**Water-soluble and water-insoluble proteins of the lens nucleus in young and old female rhesus macaques (Macaca mulatta)**

The central nucleus was cored from frozen lenses of young (4-year-old) and old (14–16-year-old) female rhesus macaques from a free-ranging island colony. Each core was homogenized in phosphate buffer and centrifuged. The supernatant formed the water-soluble fraction, and the pellet, dissolved in SDS, formed the water-insoluble fraction. Nuclear fiber cells lose their organelles and barely renew their proteins, so lens proteins accumulate damage and tend to become insoluble with age.

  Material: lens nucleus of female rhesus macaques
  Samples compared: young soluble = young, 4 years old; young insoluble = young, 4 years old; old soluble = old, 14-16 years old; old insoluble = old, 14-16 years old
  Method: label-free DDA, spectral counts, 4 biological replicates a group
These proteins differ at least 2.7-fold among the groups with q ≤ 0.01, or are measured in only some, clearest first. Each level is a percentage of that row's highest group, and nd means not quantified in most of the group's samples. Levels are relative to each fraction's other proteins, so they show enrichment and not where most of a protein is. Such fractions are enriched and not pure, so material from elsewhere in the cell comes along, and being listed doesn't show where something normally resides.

  GJA8, Gap junction protein [F7D0V5]; young soluble = 1, young insoluble = 100, old soluble = 1, old insoluble = 34
  BFSP2, Beaded filament structural protein 2 [F7GTI9]; young soluble = 5, young insoluble = 100, old soluble = 6, old insoluble = 72
  BFSP1, Filensin [F6T1N8]; young soluble = 7, young insoluble = 100, old soluble = 8, old insoluble = 67
  PPIA, Peptidyl-prolyl cis-trans isomerase A [P62940]; young soluble = 100, young insoluble = 23, old soluble = 80, old insoluble = 6
  CTNNB1, Catenin beta-1 [F7GNE4]; young soluble = 8, young insoluble = 100, old soluble = 6, old insoluble = 48
  ARVCF, ARVCF delta catenin family member [F7H0U5]; young soluble = 8, young insoluble = 100, old soluble = 13, old insoluble = 34
  HSPA8, Heat shock cognate 71 kDa protein isoform 1 [F6RLH5]; young soluble = 100, young insoluble = 41, old soluble = 30, old insoluble = 8
  EPB41L2, Erythrocyte membrane protein band 4.1 like 2 [F7BWK5]; young soluble = 12, young insoluble = 100, old soluble = 9, old insoluble = 57
  CFL2, Cofilin-2 [G7MXF7]; young soluble = 11, young insoluble = 100, old soluble = 12, old insoluble = 77
  PARK7, protein deglycase [H9FPH1]; young soluble = 53, young insoluble = 11, old soluble = 100, old insoluble = 16
  VCP, Transitional endoplasmic reticulum ATPase [A0A5K1V3J7]; young soluble = 60, young insoluble = 100, old soluble = 24, old insoluble = 9
  VIM, Vimentin [G7N1N6]; young soluble = 32, young insoluble = 100, old soluble = 12, old insoluble = 22
  SERPINB6, Serpin family B member 6 [H9H396]; young soluble = 68, young insoluble = 17, old soluble = 100, old insoluble = 25
  NDRG1, N-myc downstream regulated 1 [F6SHZ8]; young soluble = 31, young insoluble = 100, old soluble = 16, old insoluble = 12
  CRYGS, Crystallin gamma S [F6WSD9]; young soluble = 56, young insoluble = 15, old soluble = 100, old insoluble = 18
  CRYBB1, Crystallin beta B1 [F7F0F8]; young soluble = 77, young insoluble = 19, old soluble = 100, old insoluble = 24
  PLEC, Plectin [F7ABN9]; young soluble = 11, young insoluble = 100, old soluble = 19, old insoluble = 70
  CRYGD, Crystallin gamma D [F6PWY4]; young soluble = 72, young insoluble = 17, old soluble = 100, old insoluble = 22
  AHCY, Adenosylhomocysteinase [H9ES33]; young soluble = 66, young insoluble = nd, old soluble = 100, old insoluble = 12
  CDH2, Cadherin 2 [F6WI86]; young soluble = 10, young insoluble = 100, old soluble = nd, old insoluble = 30
  TKT, Transketolase [I0FJ64]; young soluble = 60, young insoluble = 13, old soluble = 100, old insoluble = 30
  CRYGC, Gamma-crystallin C [A3RLD8]; young soluble = 98, young insoluble = 22, old soluble = 100, old insoluble = 19
  CRYGB, Crystallin gamma B [A0A5S7X113]; young soluble = 86, young insoluble = 19, old soluble = 100, old insoluble = 22
  FLNC, Filamin C [F7GZ13]; young soluble = 13, young insoluble = 100, old soluble = 76, old insoluble = 51
  LOC711450, Beta/gamma crystallin 'Greek key' domain-containing protein [F7AV55]; young soluble = 100, young insoluble = 23, old soluble = 88, old insoluble = 20
  CRYBA1, Crystallin beta A1 [F6T4W0]; young soluble = 81, young insoluble = 24, old soluble = 100, old insoluble = 32
  PEBP1, Phosphatidylethanolamine binding protein 1 [A0A1D5QFC1]; young soluble = 100, young insoluble = 16, old soluble = 63, old insoluble = 14
  CRYBA4, Crystallin beta A4 [F7F0G3]; young soluble = 84, young insoluble = 26, old soluble = 100, old insoluble = 35
  ANK2, Ankyrin 2 [F7H4E8]; young soluble = 19, young insoluble = 100, old soluble = 18, old insoluble = 45
  FABP5, Fatty acid binding protein 5 [F6YIY5]; young soluble = 100, young insoluble = 23, old soluble = 60, old insoluble = 23
  NME2, Nucleoside diphosphate kinase [F7H6X2]; young soluble = 60, young insoluble = nd, old soluble = 100, old insoluble = 22
  PRDX1, Peroxiredoxin-1 [G7MGP8]; young soluble = 100, young insoluble = 20, old soluble = 71, old insoluble = 34
  PGD, 6-phosphogluconate dehydrogenase, decarboxylating [F7GIV7]; young soluble = 91, young insoluble = 16, old soluble = 100, old insoluble = 36
  PGK1, Phosphoglycerate kinase [I0FSL5]; young soluble = 78, young insoluble = 23, old soluble = 100, old insoluble = 39
  DYNC1H1, Dynein cytoplasmic 1 heavy chain 1 [A0A5F7ZPZ3]; young soluble = 16, young insoluble = 100, old soluble = 11, old insoluble = 47
  CTNNA2, Catenin alpha 2 [F6YFG3]; young soluble = 22, young insoluble = 100, old soluble = 15, old insoluble = 13
  TUBB, Tubulin beta chain [P69895]; young soluble = 12, young insoluble = 100, old soluble = 22, old insoluble = 45
  SOD1, Superoxide dismutase [Cu-Zn] [Q8HXQ0]; young soluble = 100, young insoluble = 26, old soluble = 58, old insoluble = 19
  EIF4A2, ATP-dependent RNA helicase [F7GUR7]; young soluble = 31, young insoluble = 100, old soluble = 33, old insoluble = 98
  SPTBN1, Spectrin beta chain [I0FIZ4]; young soluble = 32, young insoluble = 100, old soluble = 38, old insoluble = 48
  CRYBB2, Crystallin beta B2 [F7FCM9]; young soluble = 100, young insoluble = 41, old soluble = 100, old insoluble = 34
  UCHL1, Ubiquitin carboxyl-terminal hydrolase [A0A1D5RBB0]; young soluble = 69, young insoluble = 19, old soluble = 100, old insoluble = 20
  ALDH1A1, Aldehyde dehydrogenase 1 family member A1 [A0A5F7ZL92]; young soluble = 73, young insoluble = 34, old soluble = 100, old insoluble = 65
  CRYBB3, Crystallin beta B3 [F7FCN3]; young soluble = 87, young insoluble = 43, old soluble = 100, old insoluble = 37
  GSS, Glutathione synthetase [F7EMC7]; young soluble = 89, young insoluble = 28, old soluble = 100, old insoluble = 43
  KPNB1, Karyopherin subunit beta 1 [F7AQQ3]; young soluble = 51, young insoluble = 100, old soluble = 23, old insoluble = 42
  BHMT2, Betaine--homocysteine S-methyltransferase 2 [F6YK88]; young soluble = 85, young insoluble = 32, old soluble = 100, old insoluble = 44
  NRCAM, Neuronal cell adhesion molecule [F6V7H4]; young soluble = nd, young insoluble = 100, old soluble = nd, old insoluble = 34
  CLTC, Clathrin heavy chain [F7B8E8]; young soluble = 41, young insoluble = 100, old soluble = 25, old insoluble = 33
  TP53I3, Tumor protein p53 inducible protein 3 [F7BPI7]; young soluble = 100, young insoluble = 30, old soluble = 36, old insoluble = 30
  PGAM1, Phosphoglycerate mutase [F7GGM3]; young soluble = 78, young insoluble = 68, old soluble = 100, old insoluble = 31
  PRX, Periaxin [F6XQH6]; young soluble = nd, young insoluble = 100, old soluble = nd, old insoluble = 37
  FLNA, Filamin A [F7GCM2]; young soluble = 42, young insoluble = 100, old soluble = 88, old insoluble = 35
  LSAMP, Limbic system associated membrane protein [F7FED6]; young soluble = nd, young insoluble = 100, old soluble = nd, old insoluble = 35
  GJA3, Gap junction protein [A0A5F7ZEN7]; young soluble = nd, young insoluble = 100, old soluble = nd, old insoluble = 40
  SLC2A1, Solute carrier family 2, facilitated glucose transporter member 1 [A0A1D5R1Y8]; young soluble = nd, young insoluble = 100, old soluble = nd, old insoluble = 54
  LCTL, Lactase like [F7HKH3]; young soluble = nd, young insoluble = 100, old soluble = nd, old insoluble = 66
  AQP5, Aquaporin-5 [A0A5F8A7N3]; young soluble = nd, young insoluble = 100, old soluble = nd, old insoluble = 73

The fiber-cell membrane and cytoskeletal proteins GJA8 (connexin-50), filensin (BFSP1), BFSP2, cadherin-2, beta-catenin and vimentin are highest in the young water-insoluble fraction. Several beta- and gamma-crystallins, including CRYGS, CRYGD, CRYBB1 and CRYBA1, peak in the old water-soluble fraction and sit at roughly a seventh to a third of that level in both insoluble fractions. Because spectral counts are relative within each sample, the lower membrane-protein levels in the old insoluble fraction may partly reflect more crystallin entering that fraction, not a loss of membrane protein.